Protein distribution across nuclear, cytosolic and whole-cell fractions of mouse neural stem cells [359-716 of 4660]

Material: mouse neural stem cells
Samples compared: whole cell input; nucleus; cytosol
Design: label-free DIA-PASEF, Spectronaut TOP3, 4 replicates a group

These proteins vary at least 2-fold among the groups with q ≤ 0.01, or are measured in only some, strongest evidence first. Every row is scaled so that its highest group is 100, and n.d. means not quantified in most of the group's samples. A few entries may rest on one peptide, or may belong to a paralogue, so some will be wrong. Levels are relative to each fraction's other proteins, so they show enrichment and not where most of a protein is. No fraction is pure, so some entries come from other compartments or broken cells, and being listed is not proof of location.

gene	description	whole cell input	nucleus	cytosol
Nudc	Nuclear migration protein nudC	56	10	100
Brd3	Bromodomain-containing protein 3	13	100	6
Bccip	BRCA2 and CDKN1A-interacting protein	47	10	100
Ppp4r2	Serine/threonine-protein phosphatase 4 regulatory subunit 2	45	8	100
Sap18	Histone deacetylase complex subunit SAP18	16	100	7
Nol8	Nucleolar protein 8	19	100	6
Psmd6	26S proteasome non-ATPase regulatory subunit 6	54	11	100
Ppp4c	Serine/threonine-protein phosphatase 4 catalytic subunit	47	10	100
Pdcd4	Programmed cell death protein 4	55	10	100
Abce1	ATP-binding cassette sub-family E member 1	53	10	100
Fnta	Protein farnesyltransferase/geranylgeranyltransferase type-1 subunit alpha	46	8	100
Mapk11	Mitogen-activated protein kinase 11	58	4	100
Nbn	Nibrin	25	100	9
Gmfb	Glia maturation factor beta	53	6	100
Sart3	Spliceosome associated factor 3, U4/U6 recycling protein	52	10	100
Zfx	Zinc finger X-chromosomal protein	9	100	5
Mtf2	Metal-response element-binding transcription factor 2	25	100	8
Lzic	Protein LZIC	57	8	100
Kdm2a	Lysine-specific demethylase 2A	10	100	3
Npepps	Puromycin-sensitive aminopeptidase	49	7	100
Uba1	Ubiquitin-like modifier-activating enzyme 1	55	8	100
Ncoa6	Nuclear receptor coactivator 6	26	100	8
Hmgn5	High mobility group nucleosome-binding domain-containing protein 5	12	100	6
Cgn	Cingulin	7	100	7
Pdxk	Pyridoxal kinase	46	4	100
Orc5	Origin recognition complex subunit 5	31	100	8
Dnmt3a	DNA (cytosine-5)-methyltransferase 3A	7	100	7
Adprs	ADP-ribosylhydrolase ARH3	51	8	100
Znf524	Zinc finger protein 524	18	100	2
Ensa	Alpha-endosulfine	38	5	100
Prpf40a	Pre-mRNA-processing factor 40 homolog A	29	100	8
Tbcd	Tubulin-specific chaperone D	46	7	100
Tcof1	Treacle protein	23	100	8
Stag1	Cohesin subunit SA-1	24	100	8
Pls3	Plastin-3	57	11	100
Crkl	Crk-like protein	51	6	100
Psmd1	26S proteasome non-ATPase regulatory subunit 1	53	11	100
Cdc34	Ubiquitin-conjugating enzyme E2 R1	48	7	100
Pepd	Xaa-Pro dipeptidase	42	6	100
Mre11	Double-strand break repair protein MRE11	23	100	9
Lmnb2	Lamin-B2	41	100	6
Txnl1	Thioredoxin-like protein 1	49	7	100
Ube2o	(E3-independent) E2 ubiquitin-conjugating enzyme UBE2O	60	10	100
Pgk1	Phosphoglycerate kinase 1	54	7	100
Hsph1	Heat shock protein 105 kDa	51	10	100
Dus1l	tRNA-dihydrouridine(16/17) synthase [NAD(P)(+)]-like	83	5	100
Eif5a	Eukaryotic translation initiation factor 5A-1	43	7	100
Impdh2	Inosine-5'-monophosphate dehydrogenase 2	46	8	100
Myt1	Myelin transcription factor 1	23	100	6
Jpt1	Jupiter microtubule associated homolog 1	25	4	100
Psme1	Proteasome activator complex subunit 1	50	10	100
Lrrc59	Leucine-rich repeat-containing protein 59	37	100	8
G6pdx	Glucose-6-phosphate 1-dehydrogenase X	47	8	100
Nol6	Nucleolar protein 6	16	100	8
Casp6	Caspase-6	56	5	100
Actr6	Actin-related protein 6	8	100	10
Rwdd1	RWD domain-containing protein 1	56	9	100
Nsd2	Histone-lysine N-methyltransferase NSD2	21	100	8
Ppp4r3a	Serine/threonine-protein phosphatase 4 regulatory subunit 3A	48	11	100
Psmb6	Proteasome subunit beta type-6	48	10	100
Ankfy1	Rabankyrin-5	48	7	100
Ube4b	Ubiquitin conjugation factor E4 B	57	11	100
Dtymk	Thymidylate kinase	57	11	100
Stag2	Cohesin subunit SA-2	21	100	8
Hmgn2	Non-histone chromosomal protein HMG-17	9	100	4
Tpmt	Thiopurine S-methyltransferase	43	8	100
Psmd2	26S proteasome non-ATPase regulatory subunit 2	52	10	100
Ahsa1	Activator of 90 kDa heat shock protein ATPase homolog 1	68	11	100
Znf532	Zinc finger protein 532	26	100	8
Mybbp1a	Myb-binding protein 1A	30	100	9
Ldha	L-lactate dehydrogenase A chain	53	7	100
Gphn	Gephyrin	55	11	100
Nap1l4	Nucleosome assembly protein 1-like 4	54	10	100
Tubb3	Tubulin beta-3 chain	56	10	100
Ppm1b	Protein phosphatase 1B	55	8	100
Pfdn6	Prefoldin subunit 6	62	7	100
Sirt6	NAD-dependent protein deacylase sirtuin-6	10	100	8
Ate1	Arginyl-tRNA--protein transferase 1	50	7	100
Ogfr	Opioid growth factor receptor	47	8	100
Uba3	NEDD8-activating enzyme E1 catalytic subunit	49	9	100
Psmc6	26S proteasome regulatory subunit 10B	55	11	100
Cstf3	Cleavage stimulation factor subunit 3	23	100	8
Psmc1	26S proteasome regulatory subunit 4	53	11	100
Atp6v1g1	V-type proton ATPase subunit G 1	42	10	100
Fbln1	Fibulin-1	50	11	100
Hnrnpc	Heterogeneous nuclear ribonucleoproteins C1/C2	12	100	8
Zng1	Zinc-regulated GTPase metalloprotein activator 1	54	9	100
Chordc1	Cysteine and histidine-rich domain-containing protein 1	57	10	100
Znf219	Zinc finger protein 219	31	100	8
Anp32b	Acidic leucine-rich nuclear phosphoprotein 32 family member B	56	8	100
Acin1	Apoptotic chromatin condensation inducer in the nucleus	14	100	9
Orc3	Origin recognition complex subunit 3	29	100	7
Smarca1	SWI/SNF-related matrix-associated actin-dependent regulator of chromatin subfamily A member 1	17	100	7
Cdc37	Hsp90 co-chaperone Cdc37	54	10	100
Plcg1	1-phosphatidylinositol 4,5-bisphosphate phosphodiesterase gamma-1	53	10	100
Yeats4	YEATS domain-containing protein 4	16	100	9
Pitpna	Phosphatidylinositol transfer protein alpha isoform	50	10	100
Hells	Lymphocyte-specific helicase	30	100	9
Ndrg3	Protein NDRG3	72	12	100
Wars1	Tryptophan--tRNA ligase, cytoplasmic	54	11	100
Unc119	Protein unc-119 homolog A	45	11	100
Nubp1	Cytosolic Fe-S cluster assembly factor NUBP1	52	8	100
Tnip1	TNFAIP3-interacting protein 1	58	9	100
Pgap1	GPI inositol-deacylase	48	100	9
Zmym4	Zinc finger MYM-type protein 4	30	100	10
Ppid	Peptidyl-prolyl cis-trans isomerase D	53	9	100
Msl1	Male-specific lethal 1 homolog	22	100	6
Ranbp1	Ran-specific GTPase-activating protein	54	9	100
Arl2bp	ADP-ribosylation factor-like protein 2-binding protein	46	8	100
Dera	Deoxyribose-phosphate aldolase	54	9	100
Kntc1	Kinetochore-associated protein 1	51	11	100
Vrk1	Serine/threonine-protein kinase VRK1	9	100	9
Raver1	Ribonucleoprotein PTB-binding 1	33	100	10
Gart	Trifunctional purine biosynthetic protein adenosine-3	60	10	100
Ywhaq	14-3-3 protein theta	52	11	100
Terf2	Telomeric repeat-binding factor 2	29	100	9
Psma5	Proteasome subunit alpha type-5	51	12	100
Hnrnpl	Heterogeneous nuclear ribonucleoprotein L	12	100	8
Foxn3	Forkhead box protein N3	15	100	4
Phgdh	D-3-phosphoglycerate dehydrogenase	62	10	100
Acy1	Aminoacylase-1	53	6	100
Saal1	Protein SAAL1	54	8	100
Uck2	Uridine-cytidine kinase 2	54	9	100
Ptms	Parathymosin	48	7	100
RO60	RNA-binding protein Ro60	50	11	100
Prdx2	Peroxiredoxin-2	50	7	100
Psmg2	Proteasome assembly chaperone 2	45	9	100
Psmc4	26S proteasome regulatory subunit 6B	54	12	100
Pnn	Pinin	17	100	9
Psmc2	26S proteasome regulatory subunit 7	54	12	100
Zyx	Zyxin	73	5	100
Mga	MAX gene-associated protein	21	100	10
Vbp1	Prefoldin subunit 3	55	10	100
Sugp1	SURP and G-patch domain-containing protein 1	35	100	10
Jmjd7	Bifunctional peptidase and (3S)-lysyl hydroxylase Jmjd7	54	6	100
Psma2	Proteasome subunit alpha type-2	47	13	100
Zmynd11	Zinc finger MYND domain-containing protein 11	9	100	10
Nup160	Nuclear pore complex protein Nup160	33	100	9
Hectd1	E3 ubiquitin-protein ligase HECTD1	57	11	100
Nup107	Nuclear pore complex protein Nup107	35	100	9
Blmh	Bleomycin hydrolase	51	10	100
Psma6	Proteasome subunit alpha type-6	50	12	100
Rida	2-iminobutanoate/2-iminopropanoate deaminase	54	10	100
Psma1	Proteasome subunit alpha type-1	53	12	100
Zfand5	AN1-type zinc finger protein 5	35	8	100
Ipo8	Importin-8	54	11	100
Urod	Uroporphyrinogen decarboxylase	52	8	100
Pus1	Pseudouridylate synthase 1 homolog	47	9	100
Klhl22	Kelch-like protein 22	42	11	100
Ddah2	Putative hydrolase DDAH2	49	6	100
Ptpn11	Tyrosine-protein phosphatase non-receptor type 11	58	12	100
Mthfd1	C-1-tetrahydrofolate synthase, cytoplasmic	54	13	100
Ppp1r10	Serine/threonine-protein phosphatase 1 regulatory subunit 10	27	100	10
Zmym3	Zinc finger MYM-type protein 3	26	100	11
Nono	Non-POU domain-containing octamer-binding protein	15	100	9
Bpnt1	3'(2'),5'-bisphosphate nucleotidase 1	45	10	100
Pkm	Pyruvate kinase PKM	55	8	100
Vps72	Vacuolar protein sorting-associated protein 72 homolog	17	100	9
Smarca2	SWI/SNF-related matrix-associated actin-dependent regulator of chromatin subfamily A member 2	21	100	8
Ubl7	Ubiquitin-like protein 7	61	11	100
Mnt	Max-binding protein MNT	24	100	8
Enoph1	Enolase-phosphatase E1	40	6	100
Ferry3	FERRY endosomal RAB5 effector complex subunit 3	46	11	100
Znf687	Zinc finger protein 687	27	100	8
Khdrbs1	KH domain-containing, RNA-binding, signal transduction-associated protein 1	17	100	9
Prpf18	Pre-mRNA-splicing factor 18	41	100	10
Gys1	Glycogen [starch] synthase, muscle	42	10	100
Zc3hav1	Zinc finger CCCH-type antiviral protein 1	13	100	7
Dcaf11	DDB1- and CUL4-associated factor 11	45	8	100
Uhrf2	E3 ubiquitin-protein ligase UHRF2	28	100	10
Smyd5	Protein-lysine N-trimethyltransferase SMYD5	49	9	100
Sfpq	Splicing factor, proline- and glutamine-rich	16	100	9
Pygb	Glycogen phosphorylase, brain form	49	10	100
Mogs	Mannosyl-oligosaccharide glucosidase	50	100	8
Ecpas	Proteasome adapter and scaffold protein ECM29	58	11	100
Prune1	Exopolyphosphatase PRUNE1	74	11	100
Prpsap2	Phosphoribosyl pyrophosphate synthase-associated protein 2	61	11	100
Myef2	Myelin expression factor 2	27	100	8
Rps15	Small ribosomal subunit protein uS19	56	12	100
Pus7	Pseudouridylate synthase 7 homolog	49	10	100
Plxna1	Plexin-A1	19	100	11
Psmb1	Proteasome subunit beta type-1	49	13	100
Chd5	Chromodomain-helicase-DNA-binding protein 5	22	100	11
Nt5c	5'(3')-deoxyribonucleotidase, cytosolic type	51	5	100
Ubxn1	UBX domain-containing protein 1	48	11	100
Suz12	Polycomb protein Suz12	22	100	12
Ogfod1	Prolyl 3-hydroxylase OGFOD1	46	10	100
Ola1	Obg-like ATPase 1	46	11	100
Cenpv	Centromere protein V	8	100	16
Nop58	Nucleolar protein 58	10	100	9
Nudt5	ADP-sugar pyrophosphatase	57	10	100
Smc1a	Structural maintenance of chromosomes protein 1A	20	100	10
Pask	PAS domain-containing serine/threonine-protein kinase	54	12	100
Pgd	6-phosphogluconate dehydrogenase, decarboxylating	49	10	100
Trrap	Transformation/transcription domain-associated protein	28	100	11
Ltv1	Protein LTV1 homolog	51	12	100
Pax6	Paired box protein Pax-6	31	100	5
Mdp1	Magnesium-dependent phosphatase 1	61	13	100
Stip1	Stress-induced-phosphoprotein 1	55	11	100
Bend3	BEN domain-containing protein 3	22	100	7
Kdm1b	Lysine-specific histone demethylase 1B	10	100	12
Phf20l1	PHD finger protein 20-like protein 1	36	100	7
Mars1	Methionine--tRNA ligase, cytoplasmic	52	13	100
H3c2	Histone H3.2	8	100	8
Hmg20a	High mobility group protein 20A	10	100	10
Ide	Insulin-degrading enzyme	47	12	100
Rbm10	RNA-binding protein 10	29	100	11
Ttc27	Tetratricopeptide repeat protein 27	58	11	100
Syne2	Nesprin-2	36	100	11
Cab39	Calcium-binding protein 39	57	12	100
Ncbp3	Nuclear cap-binding protein subunit 3	16	100	10
Psmd14	26S proteasome non-ATPase regulatory subunit 14	54	12	100
Wdr75	WD repeat-containing protein 75	16	100	10
Foxp4	Forkhead box protein P4	33	100	8
Tead1	Transcriptional enhancer factor TEF-1	29	100	7
Psme2	Proteasome activator complex subunit 2	56	13	100
Akr1e2	1,5-anhydro-D-fructose reductase	44	7	100
Ddx21	Nucleolar RNA helicase 2	11	100	10
Eral1	GTPase Era, mitochondrial	55	12	100
Gclm	Glutamate--cysteine ligase regulatory subunit	57	12	100
Dnph1	5-hydroxymethyl-dUMP N-hydrolase	60	11	100
H3c1	Histone H3.1	7	100	14
Nedd4	E3 ubiquitin-protein ligase NEDD4	66	14	100
Coasy	Bifunctional coenzyme A synthase	58	12	100
Nup155	Nuclear pore complex protein Nup155	47	100	12
Srek1	Splicing regulatory glutamine/lysine-rich protein 1	17	100	8
Tasor2	Protein TASOR 2	9	100	12
Prps1	Ribose-phosphate pyrophosphokinase 1	53	10	100
Phf21a	PHD finger protein 21A	33	100	7
Epc2	Enhancer of polycomb homolog 2	12	100	9
Oxsr1	Serine/threonine-protein kinase OSR1	67	13	100
Akt1	RAC-alpha serine/threonine-protein kinase	50	13	100
Sin3a	Paired amphipathic helix protein Sin3a	23	100	12
Ddi2	Protein DDI1 homolog 2	56	13	100
Mau2	MAU2 chromatid cohesion factor homolog	17	100	7
Prmt7	Protein arginine N-methyltransferase 7	47	11	100
Pdcd11	Protein RRP5 homolog	14	100	7
Kansl3	KAT8 regulatory NSL complex subunit 3	26	100	9
Plekha7	Pleckstrin homology domain-containing family A member 7	23	100	8
Cth	Cystathionine gamma-lyase	50	11	100
Csrp1	Cysteine and glycine-rich protein 1	49	10	100
Hsp90aa1	Heat shock protein HSP 90-alpha	58	13	100
Arih2	E3 ubiquitin-protein ligase ARIH2	44	9	100
Psmd7	26S proteasome non-ATPase regulatory subunit 7	57	14	100
Cfl1	Cofilin-1	50	9	100
Tcerg1	Transcription elongation regulator 1	29	100	12
Nup58	Nucleoporin p58/p45	34	100	10
Pin1	Peptidyl-prolyl cis-trans isomerase NIMA-interacting 1	47	10	100
Ahcyl1	S-adenosylhomocysteine hydrolase-like protein 1	64	14	100
Set	Protein SET	50	10	100
Psma7	Proteasome subunit alpha type-7	52	14	100
Tox4	TOX high mobility group box family member 4	28	100	11
Kansl1	KAT8 regulatory NSL complex subunit 1	28	100	8
Zmym2	Zinc finger MYM-type protein 2	28	100	11
Alad	Delta-aminolevulinic acid dehydratase	45	9	100
Eno1	Alpha-enolase	59	8	100
Fkbp4	Peptidyl-prolyl cis-trans isomerase FKBP4	59	13	100
Dis3l2	DIS3-like exonuclease 2	55	14	100
Gne	Bifunctional UDP-N-acetylglucosamine 2-epimerase/N-acetylmannosamine kinase	50	11	100
Yy1	Transcriptional repressor protein YY1	29	100	11
Ppp6r1	Serine/threonine-protein phosphatase 6 regulatory subunit 1	68	14	100
Safb	Scaffold attachment factor B1	18	100	8
Natd1	Protein NATD1	42	9	100
Ywhab	14-3-3 protein beta/alpha	51	12	100
Cyrib	CYFIP-related Rac1 interactor B	57	13	100
Wdr4	tRNA (guanine-N(7)-)-methyltransferase non-catalytic subunit WDR4	44	11	100
Ing3	Inhibitor of growth protein 3	25	100	10
Terf2ip	Telomeric repeat-binding factor 2-interacting protein 1	31	100	12
Sod1	Superoxide dismutase [Cu-Zn]	27	7	100
Ptges3	Prostaglandin E synthase 3	49	11	100
Eif4b	Eukaryotic translation initiation factor 4B	61	13	100
Xpnpep1	Xaa-Pro aminopeptidase 1	48	12	100
Cdk6	Cyclin-dependent kinase 6	65	13	100
Hmcn1	Hemicentin-1	50	10	100
Rpn2	Dolichyl-diphosphooligosaccharide--protein glycosyltransferase subunit 2	57	100	10
Vrk3	Serine/threonine-protein kinase VRK3	12	100	12
Hnrnpm	Heterogeneous nuclear ribonucleoprotein M	31	100	11
Pank3	Pantothenate kinase 3	50	12	100
Cdc123	Translation initiation factor eIF2 assembly protein	60	14	100
Gtpbp1	GTP-binding protein 1	51	13	100
Srpra	Signal recognition particle receptor subunit alpha	33	100	14
Dkc1	H/ACA ribonucleoprotein complex subunit DKC1	13	100	11
Znf143	Zinc finger protein 143	29	100	12
Ddost	Dolichyl-diphosphooligosaccharide--protein glycosyltransferase 48 kDa subunit	57	100	10
Stt3b	Dolichyl-diphosphooligosaccharide--protein glycosyltransferase subunit STT3B	47	100	11
Czib	CXXC motif containing zinc binding protein	50	6	100
Sec61a1	Protein transport protein Sec61 subunit alpha isoform 1	62	100	10
Psmd3	26S proteasome non-ATPase regulatory subunit 3	54	14	100
Nr2c2	Nuclear receptor subfamily 2 group C member 2	28	100	11
Nit1	Deaminated glutathione amidase	50	12	100
Nudcd1	NudC domain-containing protein 1	55	13	100
Asph	Aspartyl/asparaginyl beta-hydroxylase	45	100	12
Hspa4	Heat shock 70 kDa protein 4	46	12	100
Znrd2	Protein ZNRD2	44	9	100
Xpo5	Exportin-5	59	13	100
Aimp1	Aminoacyl tRNA synthase complex-interacting multifunctional protein 1	49	12	100
Dctpp1	dCTP pyrophosphatase 1	45	4	100
Ipo7	Importin-7	58	14	100
Psmc3	26S proteasome regulatory subunit 6A	55	13	100
Sars1	Serine--tRNA ligase, cytoplasmic	51	13	100
Lactb2	Endoribonuclease LACTB2	47	13	100
Ppp2r2a	Serine/threonine-protein phosphatase 2A 55 kDa regulatory subunit B alpha isoform	51	13	100
Ttc5	Tetratricopeptide repeat protein 5	58	14	100
Wdr33	pre-mRNA 3' end processing protein WDR33	26	100	11
Hsp90ab1	Heat shock protein HSP 90-beta	52	13	100
Pgm2	Phosphopentomutase	44	9	100
Cap2	Adenylyl cyclase-associated protein 2	59	13	100
Dpp9	Dipeptidyl peptidase 9	49	12	100
Gdi2	Rab GDP dissociation inhibitor beta	48	11	100
Lztfl1	Leucine zipper transcription factor-like protein 1	60	14	100
Ankrd28	Serine/threonine-protein phosphatase 6 regulatory ankyrin repeat subunit A	59	12	100
Znf280c	Zinc finger protein 280C	4	100	n.d.
Rabl6	Rab-like protein 6	63	13	100
Dido1	Death-inducer obliterator 1	25	100	10
Sord	Sorbitol dehydrogenase	55	7	100
Smc3	Structural maintenance of chromosomes protein 3	20	100	13
Gle1	mRNA export factor GLE1	34	100	11
Btf3l4	Transcription factor BTF3 homolog 4	78	12	100
Srfbp1	Serum response factor-binding protein 1	17	100	9
Bri3bp	BRI3-binding protein	54	100	11
Map2k6	Dual specificity mitogen-activated protein kinase kinase 6	68	15	100
Pym1	Partner of Y14 and mago	48	13	100
Kat5	Histone acetyltransferase KAT5	20	100	10
Phf14	PHD finger protein 14	4	100	8
Fkbp1a	Peptidyl-prolyl cis-trans isomerase FKBP1A	31	6	100
Ube2n	Ubiquitin-conjugating enzyme E2 N	46	13	100
Rbmxl1	RNA binding motif protein, X-linked-like-1	14	100	12
Znf536	Zinc finger protein 536	31	100	10
Atg7	Ubiquitin-like modifier-activating enzyme ATG7	54	12	100
Anp32a	Acidic leucine-rich nuclear phosphoprotein 32 family member A	58	4	100
Atg13	Autophagy-related protein 13	89	9	100
Acot1	Acyl-coenzyme A thioesterase 1	48	11	100
Dph7	Diphthine methyltransferase	45	5	100
Ufm1	Ubiquitin-fold modifier 1	59	11	100
Terf1	Telomeric repeat-binding factor 1	40	100	2
Xpo6	Exportin-6	61	14	100
Apip	Methylthioribulose-1-phosphate dehydratase	62	10	100
Abracl	Costars family protein ABRACL	56	9	100
Ylpm1	YLP motif-containing protein 1	31	100	11
Gramd4	GRAM domain-containing protein 4	36	100	12
Orc2	Origin recognition complex subunit 2	22	100	9
Cse1l	Exportin-2	58	15	100
Ppib	Peptidyl-prolyl cis-trans isomerase B	30	100	15
Ptpn6	Tyrosine-protein phosphatase non-receptor type 6	41	9	100
Trnt1	CCA tRNA nucleotidyltransferase 1, mitochondrial	55	14	100
Pds5a	Sister chromatid cohesion protein PDS5 homolog A	27	100	13
Mpg	DNA-3-methyladenine glycosylase	25	100	10
Naa10	N-alpha-acetyltransferase 10	49	12	100
Lars1	Leucine--tRNA ligase, cytoplasmic	51	14	100
Psmd11	26S proteasome non-ATPase regulatory subunit 11	56	15	100
Lsm1	U6 snRNA-associated Sm-like protein LSm1	53	12	100
Glul	Glutamine synthetase	51	14	100
Ipo5	Importin-5	55	13	100
Mapk8	Mitogen-activated protein kinase 8	59	13	100
Traf2	TNF receptor-associated factor 2	56	13	100
Aarsd1	Alanyl-tRNA editing protein Aarsd1	51	13	100
Prpsap1	Phosphoribosyl pyrophosphate synthase-associated protein 1	57	14	100
Nhp2	H/ACA ribonucleoprotein complex subunit 2	16	100	13